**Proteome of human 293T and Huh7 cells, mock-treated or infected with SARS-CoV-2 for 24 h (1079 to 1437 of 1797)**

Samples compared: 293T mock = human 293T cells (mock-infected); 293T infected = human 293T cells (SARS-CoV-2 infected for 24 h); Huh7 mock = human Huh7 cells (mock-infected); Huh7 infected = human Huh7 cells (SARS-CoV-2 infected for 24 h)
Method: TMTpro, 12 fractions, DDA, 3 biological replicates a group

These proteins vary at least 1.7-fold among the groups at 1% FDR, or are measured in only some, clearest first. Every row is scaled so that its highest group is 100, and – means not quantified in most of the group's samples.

Gene	Organism	293T mock	293T infected	Huh7 mock	Huh7 infected
UBXN4	Homo sapiens	54	51	100	95
NIN	Homo sapiens	40	40	75	100
SGPL1	Homo sapiens	55	54	100	92
TMUB1	Homo sapiens	54	51	99	100
WDR4	Homo sapiens	100	100	46	48
RAB6B	Homo sapiens	100	99	45	45
MAP2K2	Homo sapiens	97	100	51	52
UBE2M	Homo sapiens	95	100	50	50
DNAJC8	Homo sapiens	100	100	49	54
RAB2A	Homo sapiens	54	55	99	100
NHERF1	Homo sapiens	54	54	96	100
SMAD5	Homo sapiens	99	100	50	53
MMAB	Homo sapiens	52	51	100	96
ACSF3	Homo sapiens	100	93	53	52
PPP5C	Homo sapiens	98	100	51	50
NUDT1	Homo sapiens	92	100	52	56
ENDOG	Homo sapiens	49	51	100	91
PRKAR2B	Homo sapiens	100	100	47	46
ARHGDIA	Homo sapiens	96	100	50	50
ITGA5	Homo sapiens	54	53	94	100
AHCTF1	Homo sapiens	55	54	100	96
MOSPD2	Homo sapiens	55	52	100	92
RXRA	Homo sapiens	46	46	100	99
ZDHHC14	Homo sapiens	51	46	100	94
NRAS	Homo sapiens	49	52	100	99
DAAM1	Homo sapiens	53	51	100	95
HSPE1	Homo sapiens	49	50	100	87
TOR1B	Homo sapiens	55	55	100	98
EXTL2	Homo sapiens	48	48	100	93
MSH3	Homo sapiens	96	100	53	55
SACM1L	Homo sapiens	55	52	100	93
DGKE	Homo sapiens	100	99	45	44
MTG2	Homo sapiens	54	53	100	95
SP110	Homo sapiens	40	35	83	100
PPID	Homo sapiens	100	98	52	54
NEK1	Homo sapiens	100	100	56	53
DICER1	Homo sapiens	100	99	55	56
DVL2	Homo sapiens	99	100	49	49
BPNT2	Homo sapiens	49	51	99	100
BET1L	Homo sapiens	50	51	96	100
CTSA	Homo sapiens	48	47	100	94
FDFT1	Homo sapiens	52	52	100	96
AGPS	Homo sapiens	51	51	100	93
CDKN2A	Homo sapiens	100	88	44	46
PTRHD1	Homo sapiens	100	90	47	50
SSRP1	Homo sapiens	94	100	52	54
NAV2	Homo sapiens	54	52	100	97
DERA	Homo sapiens	54	56	100	99
MAST4	Homo sapiens	86	100	44	47
NUCB1	Homo sapiens	58	54	100	98
POFUT1	Homo sapiens	54	54	100	95
PDCD5	Homo sapiens	93	100	51	49
TTC1	Homo sapiens	98	100	52	54
TOMM40L	Homo sapiens	52	51	100	96
LRP6	Homo sapiens	49	51	100	99
MRC2	Homo sapiens	100	98	46	46
MAP1S	Homo sapiens	100	99	53	52
NOTCH2	Homo sapiens	100	92	55	54
9b	Severe acute respiratory syndrome coronavirus 2	–	100	–	52
ZC3H15	Homo sapiens	97	100	54	55
GNAQ	Homo sapiens	56	55	100	97
STUB1	Homo sapiens	100	96	55	55
ANXA9	Homo sapiens	47	48	100	100
CLDND1	Homo sapiens	54	53	100	98
LDHA	Homo sapiens	99	100	49	49
CFAP298	Homo sapiens	100	99	53	54
FOXC1	Homo sapiens	100	99	52	54
FAHD2A	Homo sapiens	100	95	55	55
TIGAR	Homo sapiens	100	98	54	53
XPC	Homo sapiens	57	54	100	95
SERPINA5	Homo sapiens	53	48	99	100
MFSD8	Homo sapiens	55	53	100	97
CERS4	Homo sapiens	51	52	100	99
ZNF22	Homo sapiens	54	52	100	100
PSAP	Homo sapiens	51	48	100	99
PUDP	Homo sapiens	95	100	51	51
SKA3	Homo sapiens	95	100	49	52
UBE2D2	Homo sapiens	100	97	49	50
AMIGO2	Homo sapiens	55	49	94	100
CMBL	Homo sapiens	97	100	55	51
TAPT1	Homo sapiens	49	54	100	92
DLD	Homo sapiens	52	51	100	98
GPRASP2	Homo sapiens	100	97	56	52
NTMT1	Homo sapiens	100	100	57	55
CPM	Homo sapiens	52	53	99	100
GFUS	Homo sapiens	95	100	52	55
TSNAX	Homo sapiens	94	100	52	53
KIF21A	Homo sapiens	55	58	99	100
LAD1	Homo sapiens	52	49	97	100
EEPD1	Homo sapiens	55	55	99	100
RBM47	Homo sapiens	55	55	100	98
GSTZ1	Homo sapiens	100	98	51	52
LHPP	Homo sapiens	53	50	100	99
VCP	Homo sapiens	55	55	95	100
ITGA2	Homo sapiens	53	51	85	100
CRTAP	Homo sapiens	58	54	100	95
KIF7	Homo sapiens	100	100	52	53
SERINC1	Homo sapiens	52	48	100	88
COG7	Homo sapiens	54	53	100	94
ZNHIT2	Homo sapiens	100	97	53	54
ATP2C1	Homo sapiens	58	55	100	96
PITPNA	Homo sapiens	93	100	51	52
HSPA12A	Homo sapiens	100	99	49	50
TEAD3	Homo sapiens	53	49	97	100
TMPPE	Homo sapiens	55	56	100	99
NCDN	Homo sapiens	100	98	52	52
TCAF1	Homo sapiens	55	58	100	99
GOSR2	Homo sapiens	49	50	90	100
ST7	Homo sapiens	50	51	100	93
ALDH18A1	Homo sapiens	51	51	100	96
ELL2	Homo sapiens	51	52	92	100
LPCAT2	Homo sapiens	100	97	48	49
FAM120B	Homo sapiens	100	99	50	53
PRKAA2	Homo sapiens	100	96	48	52
PAFAH1B1	Homo sapiens	97	100	53	57
ICAM2	Homo sapiens	44	46	90	100
USP48	Homo sapiens	100	97	54	58
PHF6	Homo sapiens	99	100	55	58
H2BC26	Homo sapiens	100	92	47	47
HARS1	Homo sapiens	100	99	51	53
ALG5	Homo sapiens	57	54	100	95
IQGAP2	Homo sapiens	57	56	99	100
CSTB	Homo sapiens	100	97	51	51
DLG3	Homo sapiens	100	100	52	52
TPPP	Homo sapiens	99	100	61	48
PRKCI	Homo sapiens	53	55	94	100
CCDC124	Homo sapiens	100	100	53	55
LMF2	Homo sapiens	54	52	100	99
STRN	Homo sapiens	100	100	58	56
ENGASE	Homo sapiens	95	100	53	52
NT5C	Homo sapiens	95	100	54	52
NCAPH	Homo sapiens	96	100	53	54
PLEKHA5	Homo sapiens	56	58	97	100
DR1	Homo sapiens	93	100	49	51
RTN4	Homo sapiens	54	53	99	100
SLIT2	Homo sapiens	100	96	55	54
CYP2J2	Homo sapiens	55	49	100	93
CKAP2	Homo sapiens	85	100	47	47
PSMB4	Homo sapiens	100	95	54	52
ACOX1	Homo sapiens	56	55	100	98
CAMKK1	Homo sapiens	85	100	44	36
LRATD2	Homo sapiens	95	100	50	48
SGO1	Homo sapiens	52	56	95	100
FGF2	Homo sapiens	100	100	51	51
FLVCR1	Homo sapiens	57	53	100	93
NAGPA	Homo sapiens	50	50	100	97
DENND6A	Homo sapiens	100	97	46	48
HSPBP1	Homo sapiens	93	100	52	54
CDKN2AIPNL	Homo sapiens	31	42	100	100
OS9	Homo sapiens	58	54	99	100
GMNN	Homo sapiens	97	100	52	59
TRIP10	Homo sapiens	55	58	94	100
GPR107	Homo sapiens	50	48	95	100
RAB32	Homo sapiens	57	56	100	96
GLB1	Homo sapiens	58	56	100	98
SMAD1	Homo sapiens	92	100	40	43
DYNC2LI1	Homo sapiens	100	100	56	55
SKIL	Homo sapiens	54	52	100	100
ZRANB2	Homo sapiens	91	100	53	57
JAM3	Homo sapiens	100	97	51	49
TWF1	Homo sapiens	56	56	95	100
MTARC1	Homo sapiens	51	50	100	92
AHR	Homo sapiens	50	50	87	100
ATP11C	Homo sapiens	100	94	55	53
PITHD1	Homo sapiens	90	100	52	53
COX14	Homo sapiens	55	49	100	90
E2F5	Homo sapiens	100	96	43	47
GLMN	Homo sapiens	96	100	52	53
CFL2	Homo sapiens	97	100	54	56
SUMO4	Homo sapiens	94	100	28	31
TMEM135	Homo sapiens	50	52	100	95
CP	Homo sapiens	50	48	100	99
PARVB	Homo sapiens	100	92	51	52
APAF1	Homo sapiens	90	100	53	57
LIAS	Homo sapiens	53	50	100	96
DLGAP4	Homo sapiens	49	49	100	97
RPAP2	Homo sapiens	95	100	52	53
BCOR	Homo sapiens	100	96	55	59
GLO1	Homo sapiens	96	100	52	52
NSUN4	Homo sapiens	53	52	100	94
TMED2	Homo sapiens	54	54	100	96
CARM1	Homo sapiens	100	97	54	55
EDF1	Homo sapiens	97	100	54	55
MVD	Homo sapiens	56	59	100	97
LCMT2	Homo sapiens	100	96	48	51
AFG3L2	Homo sapiens	56	54	100	95
UXS1	Homo sapiens	58	57	100	99
PRMT3	Homo sapiens	94	100	53	53
SCRN1	Homo sapiens	92	100	51	56
PYCR3	Homo sapiens	93	100	51	53
PLEKHA7	Homo sapiens	100	98	52	55
KMT5B	Homo sapiens	48	48	100	91
GALNT7	Homo sapiens	100	98	58	57
TPD52L1	Homo sapiens	100	97	46	45
NUB1	Homo sapiens	95	100	54	56
CGNL1	Homo sapiens	53	56	93	100
ABCF2	Homo sapiens	100	99	57	60
CIAO3	Homo sapiens	100	96	52	50
SAMHD1	Homo sapiens	97	100	55	55
ELOB	Homo sapiens	100	100	53	57
ACSM3	Homo sapiens	53	51	100	100
PLS1	Homo sapiens	100	100	52	56
TSC2	Homo sapiens	100	97	53	54
FAM114A2	Homo sapiens	100	99	49	49
BAIAP2L1	Homo sapiens	55	56	94	100
KYAT3	Homo sapiens	96	100	56	57
EIF2AK3	Homo sapiens	56	55	100	98
MAP2K6	Homo sapiens	100	95	54	55
ZNF512B	Homo sapiens	100	100	54	52
UEVLD	Homo sapiens	48	49	100	91
FAIM	Homo sapiens	100	98	55	56
MAT1A	Homo sapiens	90	100	46	56
SHMT2	Homo sapiens	55	54	100	96
MMACHC	Homo sapiens	100	99	51	55
APPL1	Homo sapiens	96	100	56	55
DRAP1	Homo sapiens	96	100	55	56
ALDH3A2	Homo sapiens	56	52	100	94
ARK2N	Homo sapiens	95	100	51	52
WDR1	Homo sapiens	54	55	95	100
MAN2C1	Homo sapiens	89	100	44	46
POLE3	Homo sapiens	100	100	53	56
TSPAN7	Homo sapiens	44	45	100	91
STK38	Homo sapiens	100	96	56	59
KYAT1	Homo sapiens	95	100	46	47
HLA-G	Homo sapiens	100	95	46	50
APLP2	Homo sapiens	57	54	100	97
TK1	Homo sapiens	82	100	49	49
WDR44	Homo sapiens	100	97	54	58
ORC1	Homo sapiens	100	88	52	55
CLPTM1	Homo sapiens	55	54	100	95
ALG11	Homo sapiens	57	54	100	93
CCDC32	Homo sapiens	97	100	43	44
SUCLG2	Homo sapiens	54	54	100	97
ZCCHC4	Homo sapiens	56	53	98	100
PPA1	Homo sapiens	100	99	53	52
PCDH9	Homo sapiens	100	92	49	45
PPIB	Homo sapiens	54	51	99	100
ARID3B	Homo sapiens	100	99	57	59
CHKA	Homo sapiens	55	55	100	97
IFIT5	Homo sapiens	100	100	55	58
GXYLT1	Homo sapiens	54	55	100	98
ZNF217	Homo sapiens	56	56	94	100
KIF5C	Homo sapiens	81	100	48	49
LACTB2	Homo sapiens	58	57	100	97
MIX23	Homo sapiens	53	52	100	97
FBXO2	Homo sapiens	53	55	91	100
GOLGA2	Homo sapiens	57	57	100	97
MTMR6	Homo sapiens	94	100	54	54
LZTS3	Homo sapiens	51	53	90	100
VPS26C	Homo sapiens	96	100	53	54
SUOX	Homo sapiens	55	57	100	93
VCL	Homo sapiens	94	100	56	58
ANP32A	Homo sapiens	92	100	51	53
PTPN9	Homo sapiens	100	100	58	59
COPG2	Homo sapiens	99	100	55	56
LETM1	Homo sapiens	51	55	100	98
UBLCP1	Homo sapiens	100	96	50	52
CMPK1	Homo sapiens	56	59	99	100
ERP44	Homo sapiens	58	55	100	97
DIS3	Homo sapiens	93	100	55	56
TTC7B	Homo sapiens	100	98	53	54
PCNA	Homo sapiens	92	100	53	56
MCEE	Homo sapiens	57	56	100	93
FLYWCH2	Homo sapiens	100	99	45	50
CORO1C	Homo sapiens	57	59	95	100
YY1	Homo sapiens	96	100	57	60
SARAF	Homo sapiens	61	51	99	100
SYVN1	Homo sapiens	51	54	100	96
PRDX4	Homo sapiens	57	54	100	99
BCAP29	Homo sapiens	46	54	100	94
ERAP2	Homo sapiens	100	95	54	54
EPB41	Homo sapiens	97	100	57	61
FNBP1L	Homo sapiens	54	56	91	100
TMEM237	Homo sapiens	57	55	100	96
RAB22A	Homo sapiens	54	55	99	100
FRG1	Homo sapiens	98	100	57	60
PTPN2	Homo sapiens	56	59	99	100
FREM2	Homo sapiens	100	91	53	51
ARSB	Homo sapiens	56	57	100	96
H2AC6	Homo sapiens	48	42	100	86
AKR7A2	Homo sapiens	94	100	54	55
GGPS1	Homo sapiens	100	100	50	51
OBI1	Homo sapiens	100	100	54	54
ENO1	Homo sapiens	99	100	54	53
NEK4	Homo sapiens	100	97	50	51
RHBDD2	Homo sapiens	50	53	94	100
RBPMS	Homo sapiens	55	56	91	100
SPPL2A	Homo sapiens	51	50	97	100
GATA4	Homo sapiens	56	56	100	98
MDH1	Homo sapiens	93	100	53	54
RRM1	Homo sapiens	96	100	54	55
FOXA1	Homo sapiens	55	56	100	98
HNF1B	Homo sapiens	43	44	100	94
WASHC3	Homo sapiens	100	98	55	53
TYW1	Homo sapiens	59	56	100	96
COMMD5	Homo sapiens	100	87	51	52
OTULIN	Homo sapiens	97	100	53	56
NPEPPS	Homo sapiens	96	100	55	55
DNAAF10	Homo sapiens	100	91	53	54
HERC5	Homo sapiens	97	100	51	51
UBE2J1	Homo sapiens	54	54	99	100
MIS18A	Homo sapiens	100	97	57	56
TBC1D7	Homo sapiens	99	100	51	54
GSTK1	Homo sapiens	57	56	100	96
RNF170	Homo sapiens	53	52	100	98
CCHCR1	Homo sapiens	100	99	52	52
C2orf49	Homo sapiens	92	100	53	56
CLRN3	Homo sapiens	49	51	100	88
PHC3	Homo sapiens	52	55	99	100
MGAT4B	Homo sapiens	54	53	100	95
ACP2	Homo sapiens	56	55	100	98
TM9SF2	Homo sapiens	56	57	100	98
JPT2	Homo sapiens	95	100	54	56
ACAA2	Homo sapiens	55	57	98	100
MYO1A	Homo sapiens	48	45	100	93
CUSTOS	Homo sapiens	96	100	55	61
ST3GAL1	Homo sapiens	55	52	100	93
SLC39A1	Homo sapiens	53	52	99	100
CRACD	Homo sapiens	55	56	96	100
SNCB	Homo sapiens	87	100	48	50
PARK7	Homo sapiens	99	100	57	58
STX3	Homo sapiens	55	57	100	99
SLAIN1	Homo sapiens	100	96	56	53
CRMP1	Homo sapiens	100	97	45	46
LAPTM4B	Homo sapiens	46	46	100	90
RPL22L1	Homo sapiens	54	58	97	100
DHRS11	Homo sapiens	97	100	55	57
HIC2	Homo sapiens	54	53	100	95
NOMO2	Homo sapiens	53	53	100	93
OSCP1	Homo sapiens	87	100	37	58
IRS1	Homo sapiens	47	50	100	96
GGH	Homo sapiens	60	55	100	92
MGAT4A	Homo sapiens	47	51	100	97
GINS4	Homo sapiens	96	100	52	54
RFFL	Homo sapiens	46	51	100	95
STK10	Homo sapiens	97	100	56	57
CBS	Homo sapiens	99	100	55	55
MESD	Homo sapiens	56	54	100	98
NRSN2	Homo sapiens	51	54	100	96
PDCL3	Homo sapiens	98	100	57	58
MOB1B	Homo sapiens	95	100	52	56
TMEM131	Homo sapiens	54	54	100	93
LDLR	Homo sapiens	52	53	100	97
AARS1	Homo sapiens	57	57	99	100
INAVA	Homo sapiens	46	48	91	100
DPH1	Homo sapiens	99	100	56	57
INPP5B	Homo sapiens	97	100	52	52
HSP90AB1	Homo sapiens	95	100	56	56
DNAAF2	Homo sapiens	100	100	51	54
BNIP3	Homo sapiens	38	43	99	100
GPC4	Homo sapiens	100	96	51	51
WWP1	Homo sapiens	34	46	100	82
SEL1L3	Homo sapiens	46	56	100	83
CFB	Homo sapiens	39	50	68	100
TBCB	Homo sapiens	95	100	56	58
ITPKB	Homo sapiens	100	87	48	47
KPTN	Homo sapiens	54	59	100	95
CSK	Homo sapiens	94	100	57	58
TPRN	Homo sapiens	58	49	95	100